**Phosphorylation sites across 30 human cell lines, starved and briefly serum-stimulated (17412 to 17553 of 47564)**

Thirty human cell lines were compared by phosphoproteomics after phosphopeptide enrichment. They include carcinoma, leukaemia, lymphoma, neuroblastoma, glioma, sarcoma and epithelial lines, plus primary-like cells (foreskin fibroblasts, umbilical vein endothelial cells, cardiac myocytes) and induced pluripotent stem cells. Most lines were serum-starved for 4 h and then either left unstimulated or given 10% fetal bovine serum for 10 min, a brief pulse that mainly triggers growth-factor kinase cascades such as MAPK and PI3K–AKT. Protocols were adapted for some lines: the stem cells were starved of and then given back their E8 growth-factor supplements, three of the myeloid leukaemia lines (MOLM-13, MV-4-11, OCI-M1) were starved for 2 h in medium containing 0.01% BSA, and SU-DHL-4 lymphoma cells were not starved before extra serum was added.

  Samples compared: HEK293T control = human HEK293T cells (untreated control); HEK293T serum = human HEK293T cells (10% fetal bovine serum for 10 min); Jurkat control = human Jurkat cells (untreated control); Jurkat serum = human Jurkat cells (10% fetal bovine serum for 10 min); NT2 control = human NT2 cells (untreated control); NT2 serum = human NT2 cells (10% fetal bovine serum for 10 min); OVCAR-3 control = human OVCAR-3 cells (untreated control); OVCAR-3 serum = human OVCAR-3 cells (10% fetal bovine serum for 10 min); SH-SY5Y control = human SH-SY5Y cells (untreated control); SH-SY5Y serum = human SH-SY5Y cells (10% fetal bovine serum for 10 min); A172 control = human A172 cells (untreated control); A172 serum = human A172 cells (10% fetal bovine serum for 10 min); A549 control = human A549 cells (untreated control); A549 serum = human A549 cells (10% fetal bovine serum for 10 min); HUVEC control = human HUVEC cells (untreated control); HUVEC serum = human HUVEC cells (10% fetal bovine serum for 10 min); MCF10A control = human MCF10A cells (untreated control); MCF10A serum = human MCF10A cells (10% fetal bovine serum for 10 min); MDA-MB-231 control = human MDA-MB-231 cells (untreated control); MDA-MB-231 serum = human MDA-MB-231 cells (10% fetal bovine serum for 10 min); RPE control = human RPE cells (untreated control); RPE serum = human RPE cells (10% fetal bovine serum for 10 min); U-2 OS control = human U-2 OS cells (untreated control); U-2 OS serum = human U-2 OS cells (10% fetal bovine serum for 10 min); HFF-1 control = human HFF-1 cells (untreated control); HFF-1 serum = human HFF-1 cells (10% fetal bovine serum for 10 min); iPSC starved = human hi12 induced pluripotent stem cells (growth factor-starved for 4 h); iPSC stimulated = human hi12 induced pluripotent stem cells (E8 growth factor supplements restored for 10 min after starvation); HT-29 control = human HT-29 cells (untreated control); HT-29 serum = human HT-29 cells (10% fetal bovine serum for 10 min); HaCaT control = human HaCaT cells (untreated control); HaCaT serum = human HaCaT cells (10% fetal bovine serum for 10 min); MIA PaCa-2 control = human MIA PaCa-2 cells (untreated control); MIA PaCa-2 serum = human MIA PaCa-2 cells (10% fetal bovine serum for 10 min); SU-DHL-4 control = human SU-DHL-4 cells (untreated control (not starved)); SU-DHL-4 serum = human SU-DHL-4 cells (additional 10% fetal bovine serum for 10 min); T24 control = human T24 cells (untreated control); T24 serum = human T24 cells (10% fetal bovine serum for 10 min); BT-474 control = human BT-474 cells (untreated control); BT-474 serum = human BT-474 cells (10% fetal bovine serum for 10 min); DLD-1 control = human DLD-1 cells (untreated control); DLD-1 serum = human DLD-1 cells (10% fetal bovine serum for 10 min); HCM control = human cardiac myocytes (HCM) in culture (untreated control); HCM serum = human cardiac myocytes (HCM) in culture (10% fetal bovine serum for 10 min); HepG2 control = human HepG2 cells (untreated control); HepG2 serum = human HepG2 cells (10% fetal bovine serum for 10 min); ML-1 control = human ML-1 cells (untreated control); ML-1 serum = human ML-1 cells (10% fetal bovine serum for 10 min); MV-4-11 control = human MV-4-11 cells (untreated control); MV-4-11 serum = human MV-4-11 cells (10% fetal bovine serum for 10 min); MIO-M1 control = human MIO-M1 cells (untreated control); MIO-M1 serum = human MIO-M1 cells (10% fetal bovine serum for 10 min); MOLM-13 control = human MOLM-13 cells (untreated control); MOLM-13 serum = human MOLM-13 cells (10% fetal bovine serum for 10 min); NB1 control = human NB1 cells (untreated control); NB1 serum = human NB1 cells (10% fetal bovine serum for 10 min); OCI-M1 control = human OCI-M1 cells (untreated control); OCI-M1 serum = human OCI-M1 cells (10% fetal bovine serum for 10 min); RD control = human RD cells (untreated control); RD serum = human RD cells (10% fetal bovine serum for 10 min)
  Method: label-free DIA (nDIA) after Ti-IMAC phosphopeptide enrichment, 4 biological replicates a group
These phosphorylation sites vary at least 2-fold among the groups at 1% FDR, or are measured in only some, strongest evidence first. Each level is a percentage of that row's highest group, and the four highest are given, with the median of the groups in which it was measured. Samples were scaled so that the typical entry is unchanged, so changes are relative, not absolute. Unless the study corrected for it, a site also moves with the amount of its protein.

  SEMA6A T761 (Semaphorin-6A) [Q9H2E6] [NT2 serum (100), NT2 control (54), iPSC stimulated (38), iPSC starved (38), median of 6 (38)]
  HAX1 S192 (HCLS1-associated protein X-1) [O00165] [OCI-M1 serum (100), OCI-M1 control (77), SU-DHL-4 control (56), SU-DHL-4 serum (44), median of 14 (6)]
  ABL1 S718 (Tyrosine-protein kinase ABL1) [P00519] [HCM control (100), HT-29 control (90), ML-1 serum (87), ML-1 control (73), median of 56 (19)]
  ZC3H13 S209 (Zinc finger CCCH domain-containing protein 13) [Q5T200] [SU-DHL-4 control (100), Jurkat control (95), SU-DHL-4 serum (90), Jurkat serum (88), median of 60 (35)]
  CTTN Y334 (Src substrate cortactin) [Q14247] [HaCaT serum (100), HFF-1 control (38), HaCaT control (33), HFF-1 serum (31), median of 16 (9)]
  GAB1 S419 (GRB2-associated-binding protein 1) [Q13480] [MCF10A serum (100), HCM serum (60), RPE serum (59), HT-29 control (57), median of 40 (25)]
  RANBP3 S353 (Ran-binding protein 3) [Q9H6Z4] [MIA PaCa-2 control (100), MIA PaCa-2 serum (91), T24 serum (62), Jurkat control (57), median of 38 (6)]
  GPRASP2 S170 (G-protein coupled receptor-associated sorting protein 2) [Q96D09] [HCM control (100), HCM serum (75), MIO-M1 serum (71), HEK293T control (68), median of 26 (10)]
  USP54 S1163 (Ubiquitin carboxyl-terminal hydrolase 54) [Q70EL1] [OVCAR-3 serum (100), MIA PaCa-2 control (65), MIA PaCa-2 serum (63), OVCAR-3 control (57), median of 28 (8)]
  DYRK1A S538 (Dual specificity tyrosine-phosphorylation-regulated kinase 1A) [Q13627] [SU-DHL-4 serum (100), MV-4-11 serum (81), SU-DHL-4 control (79), OVCAR-3 control (68), median of 60 (23)]
  KCNN3 S128 (Small conductance calcium-activated potassium channel protein 3) [Q9UGI6] [RD control (100), RD serum (79), NT2 control (4), ML-1 control (2), median of 10 (<1)]
  SCARF2 S543 (Scavenger receptor class F member 2) [Q96GP6] [MIO-M1 serum (100), U-2 OS serum (50), RD serum (27), MIO-M1 control (22), median of 24 (7)]
  OTUB1 S16 (Ubiquitin thioesterase OTUB1) [Q96FW1] [MOLM-13 serum (100), MV-4-11 serum (71), MOLM-13 control (69), U-2 OS serum (67), median of 46 (20)]
  ESYT2 S739 (Extended synaptotagmin-2) [A0FGR8] [HUVEC control (100), MIO-M1 control (100), HFF-1 serum (93), MIO-M1 serum (89), median of 60 (31)]
  CHD4 S1648 (Chromodomain-helicase-DNA-binding protein 4) [Q14839] [SH-SY5Y serum (100), SH-SY5Y control (98), NT2 control (96), NT2 serum (93), median of 52 (22)]
  GINS2 S182 (DNA replication complex GINS protein PSF2) [Q9Y248] [MIO-M1 control (100), MIO-M1 serum (98), HEK293T serum (93), MIA PaCa-2 serum (87), median of 58 (28)]
  PTPN3 S367 (Tyrosine-protein phosphatase non-receptor type 3) [P26045] [MCF10A control (100), MCF10A serum (91), HaCaT serum (35), HEK293T serum (29), median of 26 (10)]
  ARFGAP1 T189 (ADP-ribosylation factor GTPase-activating protein 1) [Q8N6T3] [HFF-1 serum (100), HepG2 serum (78), HCM serum (72), T24 serum (59), median of 60 (23)]
  UHRF1 S287 (E3 ubiquitin-protein ligase UHRF1) [Q96T88] [MOLM-13 serum (100), MV-4-11 serum (95), MOLM-13 control (92), MV-4-11 control (90), median of 60 (34)]
  PRKAG2 S196 (5'-AMP-activated protein kinase subunit gamma-2) [Q9UGJ0] [A172 serum (100), RD control (96), A172 control (93), RD serum (89), median of 36 (21)]
  MATR3 S41 (Matrin-3) [P43243] [MV-4-11 serum (100), SU-DHL-4 control (70), HT-29 serum (65), OCI-M1 control (62), median of 50 (19)]
  GPSM2 S408 (G-protein-signaling modulator 2) [P81274] [MIO-M1 serum (100), MIO-M1 control (84), MCF10A control (78), MCF10A serum (60), median of 60 (15)]
  TUBB4B S115 (Tubulin beta-4B chain) [P68371] [OCI-M1 serum (100), OCI-M1 control (92), MOLM-13 control (87), MOLM-13 serum (83), median of 56 (18)]
  FLNA S481 (Filamin-A) [P21333] [OVCAR-3 control (100), MIO-M1 control (94), MIO-M1 serum (84), OVCAR-3 serum (71), median of 28 (16)]
  NSFL1C S140 (NSFL1 cofactor p47) [Q9UNZ2] [Jurkat control (100), OCI-M1 control (99), Jurkat serum (97), T24 control (79), median of 52 (20)]
  SETD1B T381 (Histone-lysine N-methyltransferase SETD1B) [Q9UPS6] [MV-4-11 serum (100), BT-474 serum (93), NB1 serum (92), MV-4-11 control (90), median of 60 (27)]
  DOCK1 T1844 (Dedicator of cytokinesis protein 1) [Q14185] [T24 control (100), HUVEC control (96), HUVEC serum (73), ML-1 serum (41), median of 26 (5)]
  HSPA4L S20 (Heat shock 70 kDa protein 4L) [O95757] [NB1 serum (100), NB1 control (89), MCF10A control (32), MCF10A serum (24), median of 20 (7)]
  AKAP12 S660 (A-kinase anchor protein 12) [Q02952] [HFF-1 control (100), HCM control (67), HFF-1 serum (64), HCM serum (59), median of 30 (10)]
  RBM23 S128 (Probable RNA-binding protein 23) [Q86U06] [BT-474 serum (100), BT-474 control (98), SU-DHL-4 control (50), MOLM-13 control (46), median of 58 (17)]
  AMOTL1 S882 (Angiomotin-like protein 1) [Q8IY63] [HaCaT control (100), HaCaT serum (67), HCM control (18), MCF10A control (12), median of 18 (4)]
  RPRD2 S1068 (Regulation of nuclear pre-mRNA domain-containing protein 2) [Q5VT52] [OVCAR-3 serum (100), NB1 serum (97), U-2 OS serum (95), RPE serum (90), median of 40 (15)]
  PGAM1 S23 (Phosphoglycerate mutase 1) [P18669] [iPSC stimulated (100), U-2 OS serum (61), SU-DHL-4 serum (57), RPE serum (39), median of 34 (9)]
  ISCU S14 (Iron-sulfur cluster assembly enzyme ISCU) [Q9H1K1] [HCM control (100), HCM serum (99), T24 control (84), HT-29 serum (72), median of 36 (32)]
  DPF2 S142 (Zinc finger protein ubi-d4) [Q92785] [SH-SY5Y serum (100), SU-DHL-4 serum (99), MV-4-11 serum (91), MV-4-11 control (89), median of 60 (37)]
  SARM1 S572 (NAD(+) hydrolase SARM1) [Q6SZW1] [NB1 control (100), NB1 serum (88), SH-SY5Y control (6), SU-DHL-4 control (5), median of 18 (2)]
  ZC3HAV1 S707 (Zinc finger CCCH-type antiviral protein 1) [Q7Z2W4] [HCM control (100), MIO-M1 serum (41), HCM serum (35), RD control (34), median of 24 (5)]
  PEAK1 T539 (Inactive tyrosine-protein kinase PEAK1) [Q9H792] [HFF-1 control (100), HFF-1 serum (60), RPE control (50), HUVEC serum (47), median of 30 (18)]
  DUSP16 S446 (Dual specificity protein phosphatase 16) [Q9BY84] [DLD-1 serum (100), BT-474 serum (100), OVCAR-3 serum (65), U-2 OS serum (56), median of 26 (13)]
  MKI67 S1983 (Proliferation marker protein Ki-67) [P46013] [U-2 OS serum (100), OCI-M1 serum (79), OCI-M1 control (78), DLD-1 serum (75), median of 52 (29)]
  PALLD S401 (Palladin) [Q8WX93] [HFF-1 control (100), HFF-1 serum (66), U-2 OS control (64), MIO-M1 control (57), median of 22 (25)]
  WASF2 S293 (Actin-binding protein WASF2) [Q9Y6W5] [SU-DHL-4 serum (100), HFF-1 serum (92), SU-DHL-4 control (89), HUVEC serum (74), median of 58 (21)]
  ASPM S348 (Abnormal spindle-like microcephaly-associated protein) [Q8IZT6] [MOLM-13 serum (100), OCI-M1 serum (92), OCI-M1 control (85), SH-SY5Y serum (67), median of 32 (20)]
  PDCD5 S51 (Programmed cell death protein 5) [O14737] [MV-4-11 control (100), MV-4-11 serum (91), Jurkat control (72), Jurkat serum (58), median of 58 (16)]
  SPHK2 S387 (Sphingosine kinase 2) [Q9NRA0] [HT-29 serum (100), HT-29 control (73), RPE control (39), HFF-1 control (35), median of 60 (17)]
  SPATA2L S332 (Spermatogenesis-associated protein 2-like protein) [Q8IUW3] [A172 serum (100), A172 control (95), MV-4-11 serum (74), NB1 control (65), median of 40 (24)]
  MAP7D1 S544 (MAP7 domain-containing protein 1) [Q3KQU3] [HCM serum (100), RPE serum (90), RPE control (83), HCM control (74), median of 60 (27)]
  ATP13A3 S817 (Polyamine-transporting ATPase 13A3) [Q9H7F0] [MCF10A control (100), MCF10A serum (95), HCM control (56), A549 control (54), median of 60 (21)]
  MPDZ S224 (Multiple PDZ domain protein) [O75970] [HFF-1 control (100), HFF-1 serum (64), RPE control (56), HUVEC control (55), median of 34 (19)]
  KIDINS220 S885 (Kinase D-interacting substrate of 220 kDa) [Q9ULH0] [MCF10A control (100), NB1 serum (95), NB1 control (78), ML-1 serum (77), median of 60 (24)]
  NCOR2 S1341 (Nuclear receptor corepressor 2) [Q9Y618] [ML-1 serum (100), BT-474 control (90), ML-1 control (82), SU-DHL-4 control (73), median of 60 (30)]
  KNDC1 S329 (Kinase non-catalytic C-lobe domain-containing protein 1) [Q76NI1] [MIA PaCa-2 serum (100), MIA PaCa-2 control (70), ML-1 serum (8), A172 serum (7), median of 16 (1)]
  ZFC3H1 S1303 (Zinc finger C3H1 domain-containing protein) [O60293] [MCF10A control (100), MCF10A serum (88), HUVEC serum (86), HFF-1 control (85), median of 46 (53)]
  NACA S1042 (Nascent polypeptide-associated complex subunit alpha, muscle-specific form) [E9PAV3] [RD control (100), RD serum (98), NB1 serum (9), NB1 control (9), median of 10 (<1)]
  PIK3C2A S60 (Phosphatidylinositol 4-phosphate 3-kinase C2 domain-containing subunit alpha) [O00443] [HCM control (100), HCM serum (66), T24 control (53), OVCAR-3 control (43), median of 26 (26)]
  ARHGAP35 S1013 (Rho GTPase-activating protein 35) [Q9NRY4] [RPE serum (100), DLD-1 serum (59), BT-474 control (41), DLD-1 control (39), median of 44 (8)]
  PHF14 S298 (PHD finger protein 14) [O94880] [T24 serum (100), HT-29 serum (100), HT-29 control (94), SU-DHL-4 control (91), median of 28 (31)]
  CECR2 S1082 (Chromatin remodeling regulator CECR2) [Q9BXF3] [iPSC starved (100), iPSC stimulated (83), NT2 control (55), NT2 serum (48), median of 12 (14)]
  GNG12 S7 (Guanine nucleotide-binding protein G(I)/G(S)/G(O) subunit gamma-12) [Q9UBI6] [HUVEC control (100), HUVEC serum (93), HFF-1 control (88), HCM serum (83), median of 46 (23)]
  INPP4A S487 (Inositol polyphosphate-4-phosphatase type I A) [Q96PE3] [Jurkat control (100), Jurkat serum (97), NB1 control (91), NT2 control (68), median of 56 (20)]
  ZFYVE16 S896 (Zinc finger FYVE domain-containing protein 16) [Q7Z3T8] [ML-1 serum (100), MCF10A serum (73), A549 serum (73), DLD-1 serum (72), median of 60 (23)]
  ANKS1A S677 (Ankyrin repeat and SAM domain-containing protein 1A) [Q92625] [HUVEC control (100), SH-SY5Y control (91), BT-474 serum (80), BT-474 control (74), median of 58 (32)]
  HNRNPA3 S116 (Heterogeneous nuclear ribonucleoprotein A3) [P51991] [SU-DHL-4 control (100), SU-DHL-4 serum (81), HT-29 serum (41), HT-29 control (37), median of 60 (11)]
  SVIL S1390 (Supervillin) [O95425] [HCM control (100), HCM serum (45), ML-1 control (6), ML-1 serum (3), median of 12 (1)]
  APC S2535 (Adenomatous polyposis coli protein) [P25054] [OVCAR-3 control (100), OVCAR-3 serum (88), HEK293T control (65), SH-SY5Y control (58), median of 54 (18)]
  RIMS4 S257 (Regulating synaptic membrane exocytosis protein 4) [Q9H426] [iPSC stimulated (100), NB1 serum (99), iPSC starved (88), NB1 control (82), median of 20 (20)]
  CDK11B S47 (Cyclin-dependent kinase 11B) [P21127] [SU-DHL-4 serum (100), SU-DHL-4 control (88), MIA PaCa-2 control (81), T24 serum (70), median of 52 (23)]
  RB1 S249 (Retinoblastoma-associated protein) [P06400] [MDA-MB-231 serum (100), SH-SY5Y control (94), MDA-MB-231 control (81), SH-SY5Y serum (81), median of 60 (37)]
  FAM53C S162 (Protein FAM53C) [Q9NYF3] [SU-DHL-4 control (100), MIO-M1 control (89), MIA PaCa-2 control (87), A172 serum (84), median of 60 (31)]
  BPTF S817 (Nucleosome-remodeling factor subunit BPTF) [Q12830] [SU-DHL-4 control (100), NT2 control (73), SU-DHL-4 serum (71), NT2 serum (64), median of 32 (9)]
  HIVEP1 S698 (Zinc finger protein 40) [P15822] [MIA PaCa-2 control (100), HT-29 control (92), HT-29 serum (75), HEK293T control (73), median of 38 (16)]
  KDM2B S1031 (Lysine-specific demethylase 2B) [Q8NHM5] [MV-4-11 serum (100), MV-4-11 control (90), MOLM-13 serum (63), MOLM-13 control (63), median of 60 (23)]
  BCL6 S427 (B-cell lymphoma 6 protein) [P41182] [SU-DHL-4 serum (100), SU-DHL-4 control (74), HepG2 control (29), HepG2 serum (27), median of 16 (10)]
  LMNB1 S284 (Lamin-B1) [P20700] [SH-SY5Y control (100), SH-SY5Y serum (96), MV-4-11 serum (85), MV-4-11 control (82), median of 46 (39)]
  WASH6P S327 (WAS protein family homolog 6) [Q9NQA3] [HEK293T control (100), T24 control (80), HaCaT control (80), T24 serum (73), median of 42 (29)]
  KIF20B T1723 (Kinesin-like protein KIF20B) [Q96Q89] [HaCaT serum (100), MIA PaCa-2 serum (97), T24 control (85), MIA PaCa-2 control (82), median of 42 (23)]
  SOS2 S1202 (Son of sevenless homolog 2) [Q07890] [ML-1 serum (100), NB1 serum (80), NB1 control (74), MDA-MB-231 serum (56), median of 36 (13)]
  NDRG2 T20 (Protein NDRG2) [Q9UN36] [HepG2 serum (100), HaCaT serum (94), HepG2 control (94), U-2 OS control (75), median of 48 (24)]
  TACC3 S71 (Transforming acidic coiled-coil-containing protein 3) [Q9Y6A5] [iPSC stimulated (100), NB1 serum (94), OVCAR-3 serum (91), BT-474 serum (88), median of 60 (45)]
  ZNF318 S692 (Zinc finger protein 318) [Q5VUA4] [MCF10A serum (100), U-2 OS serum (94), MOLM-13 serum (78), A172 serum (73), median of 30 (28)]
  ASAP1 T1054 (Arf-GAP with SH3 domain, ANK repeat and PH domain-containing protein 1) [Q9ULH1] [HUVEC control (100), HUVEC serum (83), RD serum (83), HCM control (67), median of 32 (18)]
  MACROH2A1 T178 (Core histone macro-H2A.1) [O75367] [HepG2 serum (100), HepG2 control (87), MOLM-13 serum (56), BT-474 control (54), median of 42 (19)]
  BACC1 S110 (BPTF-associated chromatin complex component 1) [Q8IXM2] [A549 control (100), MOLM-13 serum (99), MOLM-13 control (98), A549 serum (89), median of 60 (33)]
  DR1 S106 (Protein Dr1) [Q01658] [HFF-1 serum (100), BT-474 serum (65), RPE serum (64), HUVEC serum (60), median of 42 (27)]
  DNMBP S316 (Dynamin-binding protein) [Q6XZF7] [RPE control (100), ML-1 serum (78), T24 control (77), T24 serum (74), median of 40 (20)]
  PITPNM3 S504 (Membrane-associated phosphatidylinositol transfer protein 3) [Q9BZ71] [HaCaT serum (100), HaCaT control (100), MCF10A control (49), BT-474 serum (43), median of 24 (9)]
  MYL9 S20 (Myosin regulatory light polypeptide 9) [P24844] [HFF-1 control (100), RPE control (78), RPE serum (73), HFF-1 serum (56), median of 60 (14)]
  FUBP1 S140 (Far upstream element-binding protein 1) [Q96AE4] [HepG2 control (100), HepG2 serum (88), SH-SY5Y control (82), U-2 OS control (77), median of 60 (24)]
  PPP2R5D S573 (Serine/threonine-protein phosphatase 2A 56 kDa regulatory subunit delta isoform) [Q14738] [RPE serum (100), MIO-M1 serum (91), HCM serum (78), MDA-MB-231 serum (72), median of 60 (32)]
  DEK S2 (Protein DEK) [P35659] [SU-DHL-4 control (100), SU-DHL-4 serum (66), MIA PaCa-2 serum (27), MIA PaCa-2 control (25), median of 12 (13)]
  LRRC41 S357 (Leucine-rich repeat-containing protein 41) [Q15345] [ML-1 control (100), ML-1 serum (97), A549 serum (81), A549 control (80), median of 60 (24)]
  PHRF1 S867 (PHD and RING finger domain-containing protein 1) [Q9P1Y6] [SH-SY5Y serum (100), NT2 control (93), SH-SY5Y control (73), NT2 serum (66), median of 58 (31)]
  CDK9 S347 (Cyclin-dependent kinase 9) [P50750] [SU-DHL-4 control (100), SU-DHL-4 serum (93), MOLM-13 serum (37), SH-SY5Y control (37), median of 60 (21)]
  KIF13B S1381 (Kinesin-like protein KIF13B) [Q9NQT8] [HT-29 serum (100), HT-29 control (96), HUVEC control (86), MCF10A control (67), median of 60 (19)]
  CREM S271 (cAMP-responsive element modulator) [Q03060] [A549 serum (100), ML-1 control (80), HUVEC control (77), HepG2 serum (57), median of 58 (13)]
  ZMYM3 T826 (Zinc finger MYM-type protein 3) [Q14202] [NT2 control (100), NT2 serum (84), OVCAR-3 control (56), NB1 control (53), median of 42 (24)]
  RPS6KA3 S227 (Ribosomal protein S6 kinase alpha-3) [P51812] [HepG2 serum (100), HepG2 control (74), MCF10A serum (34), ML-1 control (32), median of 60 (13)]
  BRWD1 S1475 (Bromodomain and WD repeat-containing protein 1) [Q9NSI6] [NT2 control (100), A172 control (88), NT2 serum (82), iPSC starved (80), median of 60 (24)]
  CROCC S494 (Rootletin) [Q5TZA2] [NT2 control (100), T24 control (82), NT2 serum (68), SH-SY5Y serum (66), median of 48 (20)]
  CROCC T492 (Rootletin) [Q5TZA2] [NT2 control (100), T24 control (82), NT2 serum (68), SH-SY5Y serum (62), median of 48 (19)]
  MAP3K9 S693 (Mitogen-activated protein kinase kinase kinase 9) [P80192] [MCF10A control (100), MCF10A serum (80), RD control (49), RD serum (46), median of 36 (14)]
  AHNAK S5013 (Neuroblast differentiation-associated protein AHNAK) [Q09666] [U-2 OS serum (100), HFF-1 serum (76), U-2 OS control (73), MDA-MB-231 serum (63), median of 30 (25)]
  STARD3NL S15 (STARD3 N-terminal-like protein) [O95772] [Jurkat control (100), Jurkat serum (89), OCI-M1 serum (66), HCM serum (64), median of 56 (14)]
  MIS18BP1 T653 (Mis18-binding protein 1) [Q6P0N0] [MOLM-13 serum (100), MOLM-13 control (92), iPSC stimulated (80), SU-DHL-4 control (72), median of 56 (38)]
  CDC42EP2 S101 (Cdc42 effector protein 2) [O14613] [HFF-1 serum (100), HCM serum (48), T24 serum (10), BT-474 serum (9), median of 30 (2)]
  ERMP1 S44 (Endoplasmic reticulum metallopeptidase 1) [Q7Z2K6] [HT-29 serum (100), OCI-M1 control (96), HT-29 control (81), MIA PaCa-2 serum (80), median of 22 (34)]
  YAP1 S138 (Transcriptional coactivator YAP1) [P46937] [HCM control (100), HCM serum (85), T24 control (70), BT-474 control (67), median of 44 (22)]
  VAPB S204 (Vesicle-associated membrane protein-associated protein B/C) [O95292] [T24 serum (100), T24 control (88), HT-29 serum (77), NB1 serum (71), median of 36 (33)]
  MSH6 S261 (DNA mismatch repair protein Msh6) [P52701] [NT2 serum (100), SU-DHL-4 serum (65), U-2 OS serum (61), U-2 OS control (52), median of 34 (11)]
  FBL S124 (rRNA 2'-O-methyltransferase fibrillarin) [P22087] [MOLM-13 control (100), MOLM-13 serum (99), OVCAR-3 serum (89), HepG2 serum (87), median of 60 (17)]
  MCC S294 (Colorectal mutant cancer protein) [P23508] [HUVEC control (100), HUVEC serum (92), HCM serum (78), HCM control (68), median of 38 (33)]
  JPH1 S465 (Junctophilin-1) [Q9HDC5] [iPSC starved (100), Jurkat control (93), Jurkat serum (90), iPSC stimulated (78), median of 36 (16)]
  VASH2 S332 (Tubulinyl-Tyr carboxypeptidase 2) [Q86V25] [NT2 control (100), iPSC starved (95), iPSC stimulated (70), NT2 serum (63), median of 12 (19)]
  FBXL19 S408 (F-box/LRR-repeat protein 19) [Q6PCT2] [MV-4-11 serum (100), MV-4-11 control (84), HT-29 control (79), HT-29 serum (69), median of 60 (33)]
  MAP2 T962 (Microtubule-associated protein 2) [P11137] [A549 serum (100), A549 control (47), HEK293T serum (37), Jurkat serum (29), median of 16 (3)]
  YBX2 T76 (Y-box-binding protein 2) [Q9Y2T7] [SH-SY5Y serum (100), SH-SY5Y control (96), NT2 control (23), NT2 serum (12), median of 14 (9)]
  CDC42EP1 S195 (Cdc42 effector protein 1) [Q00587] [RPE control (100), HUVEC control (95), HUVEC serum (90), MIA PaCa-2 serum (85), median of 40 (28)]
  WASL S430 (Actin nucleation-promoting factor WASL) [O00401] [MIO-M1 control (100), HUVEC control (94), ML-1 serum (90), ML-1 control (88), median of 52 (24)]
  MYPN S101 (Myopalladin) [Q86TC9] [MIA PaCa-2 serum (100), MIA PaCa-2 control (93), RD serum (80), RD control (64), median of 14 (4)]
  MKI67 S2588 (Proliferation marker protein Ki-67) [P46013] [DLD-1 serum (100), OCI-M1 serum (96), HaCaT serum (91), OCI-M1 control (89), median of 56 (32)]
  DST S5476 (Dystonin) [Q03001] [NB1 control (100), NB1 serum (98), MIO-M1 serum (36), A172 control (30), median of 20 (7)]
  INTS13 S626 (Integrator complex subunit 13) [Q9NVM9] [SU-DHL-4 serum (100), SU-DHL-4 control (85), MIA PaCa-2 control (85), MIA PaCa-2 serum (80), median of 60 (21)]
  TAF3 S114 (Transcription initiation factor TFIID subunit 3) [Q5VWG9] [SU-DHL-4 control (100), SU-DHL-4 serum (59), HT-29 serum (52), HaCaT serum (35), median of 38 (13)]
  VEPH1 S425 (Ventricular zone-expressed PH domain-containing protein homolog 1) [Q14D04] [HUVEC serum (100), RPE serum (100), RPE control (66), HUVEC control (64), median of 20 (7)]
  HERC2 T3485 (E3 ubiquitin-protein ligase HERC2) [O95714] [NB1 serum (100), MCF10A serum (94), RD serum (67), DLD-1 serum (62), median of 38 (27)]
  WDR47 T285 (WD repeat-containing protein 47) [O94967] [NB1 serum (100), NB1 control (74), HUVEC serum (54), U-2 OS serum (26), median of 18 (5)]
  FHIP1B S596 (FHF complex subunit HOOK-interacting protein 1B) [Q8N612] [MDA-MB-231 serum (100), MCF10A serum (60), U-2 OS serum (40), MIO-M1 serum (26), median of 20 (3)]
  PNN S552 (Pinin) [Q9H307] [iPSC starved (100), OCI-M1 control (95), HepG2 control (93), iPSC stimulated (92), median of 58 (47)]
  SND1 Y109 (Staphylococcal nuclease domain-containing protein 1) [Q7KZF4] [NB1 serum (100), NB1 control (95), SU-DHL-4 control (28), MV-4-11 serum (27), median of 42 (10)]
  USP32 T1326 (Ubiquitin carboxyl-terminal hydrolase 32) [Q8NFA0] [NB1 serum (100), MDA-MB-231 serum (97), NB1 control (95), MIA PaCa-2 serum (94), median of 58 (31)]
  PHLDB1 S223 (Pleckstrin homology-like domain family B member 1) [Q86UU1] [RPE serum (100), HFF-1 serum (81), T24 serum (50), HCM serum (42), median of 34 (4)]
  AHCTF1 S2222 and/or S2226 (Protein ELYS) [Q8WYP5] [HEK293T control (100), HEK293T serum (65), OCI-M1 serum (57), BT-474 serum (54), median of 48 (19)]
  TNKS1BP1 S1385 (182 kDa tankyrase-1-binding protein) [Q9C0C2] [HFF-1 serum (100), MCF10A serum (88), OVCAR-3 serum (84), HaCaT serum (82), median of 60 (31)]
  NFRKB S1022 (Nuclear factor related to kappa-B-binding protein) [Q6P4R8] [NT2 control (100), OCI-M1 control (96), OCI-M1 serum (94), HEK293T control (84), median of 54 (23)]
  SLC2A10 S527 (Solute carrier family 2, facilitated glucose transporter member 10) [O95528] [HCM serum (100), MIO-M1 serum (52), HCM control (48), HFF-1 serum (44), median of 20 (14)]
  TLE3 S203 (Transducin-like enhancer protein 3) [Q04726] [BT-474 serum (100), BT-474 control (92), HEK293T control (75), Jurkat control (73), median of 58 (25)]
  CENPI S284 (Centromere protein I) [Q92674] [SU-DHL-4 control (100), SU-DHL-4 serum (93), T24 control (47), HT-29 control (45), median of 60 (21)]
  SRSF12 S223 (Serine/arginine-rich splicing factor 12) [Q8WXF0] [HEK293T control (100), SH-SY5Y control (99), SH-SY5Y serum (46), HEK293T serum (27), median of 14 (6)]
  MCM4 T102 (DNA replication licensing factor MCM4) [P33991] [HEK293T control (100), iPSC starved (88), OVCAR-3 control (82), OVCAR-3 serum (79), median of 46 (14)]
  MCM4 S105 (DNA replication licensing factor MCM4) [P33991] [HEK293T control (100), iPSC starved (88), OVCAR-3 control (82), OVCAR-3 serum (79), median of 46 (14)]
  MCM4 T110 (DNA replication licensing factor MCM4) [P33991] [HEK293T control (100), iPSC starved (88), OVCAR-3 control (82), OVCAR-3 serum (79), median of 46 (14)]
  ASXL1 S503 (Polycomb group protein ASXL1) [Q8IXJ9] [DLD-1 serum (100), DLD-1 control (99), HepG2 serum (87), HepG2 control (82), median of 58 (35)]